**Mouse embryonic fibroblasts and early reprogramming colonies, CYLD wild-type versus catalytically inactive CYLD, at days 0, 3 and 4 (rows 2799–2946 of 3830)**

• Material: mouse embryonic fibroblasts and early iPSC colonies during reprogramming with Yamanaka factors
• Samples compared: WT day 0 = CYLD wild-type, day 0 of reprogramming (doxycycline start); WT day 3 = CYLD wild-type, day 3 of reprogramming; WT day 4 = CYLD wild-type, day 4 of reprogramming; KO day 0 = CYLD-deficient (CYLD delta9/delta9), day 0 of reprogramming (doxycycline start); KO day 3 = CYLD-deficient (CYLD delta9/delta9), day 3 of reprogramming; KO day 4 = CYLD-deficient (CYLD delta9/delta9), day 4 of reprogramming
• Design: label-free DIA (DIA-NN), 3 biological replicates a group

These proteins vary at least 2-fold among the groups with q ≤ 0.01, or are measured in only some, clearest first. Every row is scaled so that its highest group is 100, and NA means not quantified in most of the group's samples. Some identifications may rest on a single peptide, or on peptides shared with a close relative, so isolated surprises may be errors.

| Symbol | Name | WT day 0 | WT day 3 | WT day 4 | KO day 0 | KO day 3 | KO day 4 |
| --- | --- | --- | --- | --- | --- | --- | --- |
| Nop10 | H/ACA ribonucleoprotein complex subunit 3 | 49 | 56 | 56 | 84 | 85 | 100 |
| Eif1/Eif1b | Eukaryotic translation initiation factor 1 | 61 | 88 | 100 | 57 | 40 | 35 |
| Rpl7l1 | Large ribosomal subunit protein uL30-like 1 | 48 | 55 | 50 | 46 | 94 | 100 |
| Ube4b | Ubiquitin conjugation factor E4 B | 85 | 95 | 100 | 49 | 49 | 51 |
| Dse | Dermatan-sulfate epimerase | 57 | 38 | 36 | 100 | 39 | 37 |
| Igf2r | Cation-independent mannose-6-phosphate receptor | 68 | 38 | 44 | 100 | 65 | 55 |
| Upf2 | Regulator of nonsense transcripts 2 | 100 | 74 | 86 | 66 | 48 | 49 |
| Rbm15b | Putative RNA-binding protein 15B | 82 | 41 | 52 | 100 | 61 | 71 |
| Ssr1 | Translocon-associated protein subunit alpha | 66 | 44 | 42 | 100 | 89 | 86 |
| Tulp3 | Tubby-related protein 3 | 100 | 68 | 77 | 67 | 62 | 46 |
| Kat8 | Histone acetyltransferase KAT8 | 65 | 93 | 88 | 46 | 75 | 100 |
| Emilin2 | EMILIN-2 | 100 | NA | NA | 74 | 67 | 37 |
| Sh3pxd2a | SH3 and PX domain-containing protein 2A | 100 | 56 | 85 | 71 | 55 | 46 |
| Haus6 | HAUS augmin-like complex, subunit 6 | 100 | 74 | 62 | 42 | 48 | 59 |
| Pald1 | Paladin | 41 | 83 | 86 | 36 | 82 | 100 |
| Ndufa9 | NADH dehydrogenase [ubiquinone] 1 alpha subcomplex subunit 9, mitochondrial | 73 | 54 | 50 | 100 | 95 | 86 |
| Naa16 | N-alpha-acetyltransferase 16, NatA auxiliary subunit | 72 | 85 | 100 | 37 | 68 | 66 |
| Cdk2ap1/Cdk2ap2 | Cyclin-dependent kinase 2-associated protein 1 | NA | 43 | 33 | NA | 100 | 88 |
| Ugdh | UDP-glucose 6-dehydrogenase | 100 | 46 | 62 | 59 | 43 | 46 |
| Mki67 | Proliferation marker protein Ki-67 | 80 | 64 | 43 | 100 | 78 | 95 |
| Suclg1 | Succinate--CoA ligase [ADP/GDP-forming] subunit alpha, mitochondrial | 49 | 57 | 53 | 77 | 100 | 91 |
| Stk38l | Serine/threonine-protein kinase 38-like | 66 | 76 | 100 | 37 | 62 | 54 |
| Prkdc | DNA-dependent protein kinase catalytic subunit | 68 | 49 | 51 | 100 | 66 | 57 |
| Fip1l1 | Pre-mRNA 3'-end-processing factor FIP1 | 100 | 47 | 48 | 99 | 55 | 61 |
| Ociad2 | OCIA domain-containing protein 2 | 60 | 31 | 47 | 100 | 63 | 36 |
| Rsl1d1 | Ribosomal L1 domain-containing protein 1 | 53 | 50 | 47 | 57 | 80 | 100 |
| Synj2 | Synaptojanin-2 | 49 | 84 | 100 | 34 | 43 | 47 |
| Cndp2 | Cytosolic non-specific dipeptidase | 49 | 100 | 94 | 41 | 45 | 42 |
| Psip1 | PC4 and SFRS1-interacting protein | 65 | 59 | 46 | 100 | 78 | 82 |
| Rcor1 | REST corepressor 1 | 43 | 83 | 67 | 61 | 79 | 100 |
| Dusp12 | Dual specificity protein phosphatase 12 | 41 | 100 | 73 | 31 | 40 | 44 |
| Twnk | Twinkle mtDNA helicase | NA | 80 | 45 | NA | 65 | 100 |
| Fhod1 | FH1/FH2 domain-containing protein 1 | 79 | 79 | 100 | 74 | 54 | 41 |
| Reps1 | RalBP1-associated Eps domain-containing protein 1 | 100 | 77 | 76 | 80 | 51 | 48 |
| Arsb | Arylsulfatase B | 77 | 50 | 35 | 100 | 77 | 51 |
| Scfd2 | Sec1 family domain-containing protein 2 | 56 | 26 | 31 | 100 | 44 | 50 |
| Ubap2 | Ubiquitin-associated protein 2 | 72 | 100 | 88 | 49 | 45 | 46 |
| Tp53bp1 | TP53-binding protein 1 | 69 | 44 | 55 | 100 | 79 | 71 |
| Fam120b | Constitutive coactivator of peroxisome proliferator-activated receptor gamma | 51 | 88 | 100 | 30 | 74 | 49 |
| Cct7 | T-complex protein 1 subunit eta | 52 | 100 | 96 | 45 | 72 | 62 |
| Fgd5 | FYVE, RhoGEF and PH domain-containing protein 5 | 99 | 74 | 100 | 92 | 40 | 53 |
| Susd6 | Sushi domain-containing protein 6 | 100 | 36 | 51 | 93 | 48 | 31 |
| Prps1 | Ribose-phosphate pyrophosphokinase 1 | 43 | 100 | 87 | 46 | 74 | 73 |
| Rbm39 | RNA-binding protein 39 | 46 | 100 | 82 | 91 | 94 | 90 |
| Gosr2 | Golgi SNAP receptor complex member 2 | 61 | 56 | 46 | 100 | 67 | 62 |
| Plod3 | Multifunctional procollagen lysine hydroxylase and glycosyltransferase LH3 | 92 | 51 | 50 | 100 | 85 | 68 |
| Mrpl9 | Large ribosomal subunit protein bL9m | 45 | 72 | 60 | 53 | 100 | 100 |
| Nipa1 | Magnesium transporter NIPA1 | 61 | 42 | 40 | 100 | 61 | 61 |
| Phax | Phosphorylated adapter RNA export protein | 69 | 100 | 93 | 47 | 54 | 52 |
| Mgst1 | Microsomal glutathione S-transferase 1 | 100 | 39 | 52 | 85 | 75 | 53 |
| Mcts1 | Malignant T-cell-amplified sequence 1 | 70 | 88 | 100 | 46 | 55 | 49 |
| Pcyox1 | Prenylcysteine oxidase 1 | 80 | 39 | 38 | 100 | 89 | 74 |
| Eef1akmt2 | EEF1A lysine methyltransferase 2 | 76 | 85 | 100 | 37 | 58 | 53 |
| Usp47 | Ubiquitin carboxyl-terminal hydrolase 47 | 83 | 91 | 100 | 46 | 54 | 56 |
| Srsf3 | Serine/arginine-rich splicing factor 3 | 41 | 75 | 69 | 100 | 79 | 80 |
| Ndufaf6 | NADH dehydrogenase (ubiquinone) complex I, assembly factor 6 | 48 | 50 | 50 | 59 | 99 | 100 |
| Cept1 | Choline/ethanolaminephosphotransferase 1 | 86 | 44 | 42 | 100 | 52 | 52 |
| Psmb4 | Proteasome subunit beta type-4 | 58 | 100 | 90 | 55 | 65 | 46 |
| Rabl6 | Rab-like protein 6 | 88 | 100 | 86 | 44 | 63 | 54 |
| Ncapd2 | Condensin complex subunit 1 | 56 | 100 | 74 | 42 | 62 | 64 |
| Septin7 | Septin-7 | 100 | 76 | 87 | 76 | 65 | 50 |
| Idh3a | Isocitrate dehydrogenase [NAD] subunit alpha, mitochondrial | 47 | 64 | 62 | 66 | 100 | 98 |
| Aftph | Aftiphilin | 52 | 89 | 100 | 50 | 53 | 56 |
| Brd7 | Bromodomain-containing protein 7 | 46 | 74 | 63 | 85 | 71 | 100 |
| Ppp1r14b | Protein phosphatase 1 regulatory subunit 14B | 34 | 100 | 80 | 28 | 36 | 31 |
| Cdc34 | Ubiquitin-conjugating enzyme E2 R1 | 37 | 100 | 80 | 29 | 55 | 64 |
| Lonp1 | Lon protease homolog, mitochondrial | 76 | 45 | 54 | 100 | 90 | 89 |
| Pogz | Pogo transposable element with ZNF domain | 84 | 62 | 50 | 97 | 84 | 100 |
| Arl8b | ADP-ribosylation factor-like protein 8B | 81 | 38 | 50 | 100 | 58 | 60 |
| Stat5b | Signal transducer and activator of transcription 5B | 100 | 98 | 98 | NA | 48 | 46 |
| Wdhd1 | WD repeat and HMG-box DNA-binding protein 1 | 54 | 100 | 72 | 38 | 49 | 61 |
| Meaf6 | Chromatin modification-related protein MEAF6 | 57 | 36 | 42 | 100 | 44 | 62 |
| Egln1 | Egl nine homolog 1 | 61 | 100 | 100 | NA | 42 | 62 |
| Slco4a1 | Solute carrier organic anion transporter family member 4A1 | 77 | NA | 40 | 100 | NA | NA |
| Atp2c1 | Calcium-transporting ATPase type 2C member 1 | 83 | 43 | 48 | 100 | 72 | 81 |
| Trmt6 | tRNA (adenine(58)-N(1))-methyltransferase non-catalytic subunit TRM6 | 63 | 100 | 100 | 51 | 46 | 49 |
| Exosc9 | Exosome complex component RRP45 | 46 | 81 | 65 | 74 | 80 | 100 |
| Yipf3 | Protein YIPF3 | 39 | 51 | 58 | 100 | 68 | 67 |
| Foxp4 | Forkhead box protein P4 | 34 | 64 | 73 | 25 | 88 | 100 |
| Ddi2 | Protein DDI1 homolog 2 | 51 | 100 | 83 | 43 | 52 | 53 |
| Glrx2 | Glutaredoxin-2, mitochondrial | 69 | 27 | 43 | 100 | 55 | 51 |
| Drap1 | Dr1-associated corepressor | 58 | 71 | 100 | 56 | 46 | 42 |
| Hmg20b | SWI/SNF-related matrix-associated actin-dependent regulator of chromatin subfamily E member 1-related | 47 | 86 | 84 | 61 | 100 | 100 |
| Ankmy2 | Ankyrin repeat and MYND domain-containing protein 2 | 65 | 96 | 100 | 31 | 62 | 51 |
| Hmgn1 | Non-histone chromosomal protein HMG-14 | 46 | 51 | 36 | 100 | 52 | 58 |
| Lig3 | DNA ligase 3 | 44 | 73 | 74 | 70 | 89 | 100 |
| Wdr37 | WD repeat-containing protein 37 | 67 | 96 | 100 | 43 | 83 | 77 |
| Fads1 | Acyl-CoA (8-3)-desaturase | 72 | 54 | 42 | 100 | 52 | 53 |
| Cdk7 | Cyclin-dependent kinase 7 | 95 | 95 | 100 | 42 | 75 | 81 |
| Macroh2a1 | Core histone macro-H2A.1 | 67 | 43 | 45 | 100 | 77 | 71 |
| Cct8 | T-complex protein 1 subunit theta | 46 | 100 | 87 | 42 | 71 | 64 |
| Gcc2 | GRIP and coiled-coil domain-containing protein 2 | 77 | 44 | 55 | 100 | 53 | 52 |
| Gpatch4 | G patch domain-containing protein 4 | 43 | 66 | 74 | 59 | 78 | 100 |
| Ctdsp1 | Carboxy-terminal domain RNA polymerase II polypeptide A small phosphatase 1 | 100 | 40 | 40 | 84 | 45 | 59 |
| Inppl1 | Phosphatidylinositol 3,4,5-trisphosphate 5-phosphatase 2 | 100 | 58 | 91 | 52 | 54 | 47 |
| Topors | E3 ubiquitin-protein ligase Topors | 60 | 40 | 47 | 100 | 59 | 63 |
| Ano10 | Anoctamin-10 | 61 | 41 | 58 | 100 | 100 | 94 |
| Engase | Cytosolic endo-beta-N-acetylglucosaminidase | NA | 100 | 92 | NA | 46 | 55 |
| Hdac4 | Histone deacetylase 4 | 50 | 92 | 100 | NA | 32 | 45 |
| Siae | Sialate O-acetylesterase | 57 | 28 | 45 | 100 | 63 | 59 |
| Ric1 | Guanine nucleotide exchange factor subunit RIC1 | 100 | 46 | 69 | 99 | 31 | NA |
| Lrrfip1 | Leucine-rich repeat flightless-interacting protein 1 | 79 | 96 | 100 | 55 | 57 | 45 |
| Rnaset2a/Rnaset2b | Ribonuclease T2-A | 36 | 52 | 32 | 100 | 42 | 41 |
| Aldh16a1 | Aldehyde dehydrogenase family 16 member A1 | 74 | 91 | 100 | 44 | 50 | 39 |
| Haspin | Serine/threonine-protein kinase haspin | 30 | 54 | 33 | 54 | 68 | 100 |
| Creld1 | Protein disulfide isomerase Creld1 | 64 | 37 | 42 | 100 | 76 | 62 |
| Atp6v0c | V-type proton ATPase 16 kDa proteolipid subunit c | 60 | 43 | 57 | 54 | 100 | 91 |
| Myo1f/Myo1h/Myo1c | Unconventional myosin-If | 87 | 30 | 33 | 100 | 35 | 38 |
| Clic1 | Chloride intracellular channel protein 1 | 90 | 78 | 100 | 55 | 56 | 46 |
| Slc8a1 | Sodium/calcium exchanger 1 | 84 | 35 | NA | 100 | 48 | 52 |
| Prr14 | Proline-rich protein 14 | 86 | 36 | 39 | 100 | 50 | 52 |
| Las1l | Ribosomal biogenesis protein LAS1L | 52 | 49 | 54 | 66 | 89 | 100 |
| Slc27a4 | Long-chain fatty acid transport protein 4 | 72 | 42 | 47 | 100 | 69 | 65 |
| Pdcd10 | Programmed cell death protein 10 | 64 | 100 | 86 | 49 | 52 | 46 |
| Cgnl1 | Cingulin-like protein 1 | 65 | 80 | 100 | 65 | 41 | 56 |
| Pgs1 | CDP-diacylglycerol--glycerol-3-phosphate 3-phosphatidyltransferase, mitochondrial | 73 | 46 | 62 | 96 | 96 | 100 |
| Glb1 | Beta-galactosidase | 45 | 39 | 48 | 94 | 100 | 67 |
| Dnpep | Aspartyl aminopeptidase | 63 | 95 | 100 | 60 | 59 | 46 |
| Adar | Double-stranded RNA-specific adenosine deaminase | 62 | 64 | 45 | 100 | 84 | 83 |
| Mex3b | RNA-binding protein MEX3B | 100 | 76 | 86 | NA | 50 | 34 |
| Rab12 | Ras-related protein Rab-12 | 97 | 48 | 50 | 100 | 80 | 79 |
| Lrrfip2 | Leucine-rich repeat flightless-interacting protein 2 | 78 | 98 | 95 | 100 | 65 | 48 |
| Ammecr1 | Nuclear protein AMMECR1 | 62 | 89 | 100 | 42 | 55 | 45 |
| Itpr3 | Inositol 1,4,5-trisphosphate-gated calcium channel ITPR3 | 48 | 57 | 85 | 71 | 99 | 100 |
| Gopc | Golgi-associated PDZ and coiled-coil motif-containing protein | 55 | 100 | 87 | 50 | 93 | 90 |
| Lgals8 | Galectin-8 | 72 | 40 | 49 | 100 | 63 | 67 |
| Gde1 | Glycerophosphodiester phosphodiesterase 1 | 54 | 33 | NA | 100 | 80 | 75 |
| Cyb5r4 | Cytochrome b5 reductase 4 | 73 | 36 | 36 | 100 | NA | NA |
| Nsd3 | Histone-lysine N-methyltransferase NSD3 | 85 | 58 | 49 | 100 | 57 | 62 |
| Ndufab1 | Acyl carrier protein, mitochondrial | 56 | 39 | 43 | 94 | 100 | 74 |
| Cyp4f39 | Cytochrome P450, family 4, subfamily f, polypeptide 39 | NA | 69 | 100 | NA | 52 | 49 |
| Tdp1 | Tyrosyl-DNA phosphodiesterase 1 | NA | 100 | 78 | 41 | 46 | 41 |
| Ifi30 | Gamma-interferon-inducible lysosomal thiol reductase | 40 | 100 | 89 | 57 | 75 | 90 |
| Phf2 | Lysine-specific demethylase PHF2 | 87 | 51 | 40 | 100 | 59 | 66 |
| Secisbp2 | Selenocysteine insertion sequence-binding protein 2 | 68 | 88 | 100 | 43 | 43 | 54 |
| Snca | Alpha-synuclein | NA | 100 | 91 | NA | 35 | 27 |
| Acaa2 | 3-ketoacyl-CoA thiolase, mitochondrial | 42 | 42 | 50 | 65 | 100 | 97 |
| Nucb2 | Nucleobindin-2 | 99 | NA | NA | 100 | 63 | 39 |
| Kgd4 | Alpha-ketoglutarate dehydrogenase component 4 | 100 | 39 | 42 | 84 | 77 | 76 |
| Slc9a1 | Sodium/hydrogen exchanger 1 | 100 | 37 | 53 | 98 | 55 | 72 |
| Midn | Midnolin | 57 | 100 | 62 | 35 | 60 | 79 |
| Ufl1 | E3 UFM1-protein ligase 1 | 66 | 41 | 48 | 100 | 62 | 61 |
| Mcm10 | Protein MCM10 homolog | 36 | 70 | 48 | 44 | 69 | 100 |
| Tgoln1 | Trans-Golgi network integral membrane protein 1 | 41 | 39 | 31 | 98 | 100 | 84 |
| Lpcat4 | Lysophospholipid acyltransferase LPCAT4 | NA | 35 | 36 | 37 | 96 | 100 |
| Ptges2 | Prostaglandin E synthase 2 | 47 | 68 | 63 | 64 | 100 | 87 |
| Pde12 | 2',5'-phosphodiesterase 12 | 47 | 90 | 100 | 51 | 72 | 79 |
| Ppp2r2d | Serine/threonine-protein phosphatase 2A 55 kDa regulatory subunit B delta isoform | 100 | 85 | 90 | NA | 42 | 55 |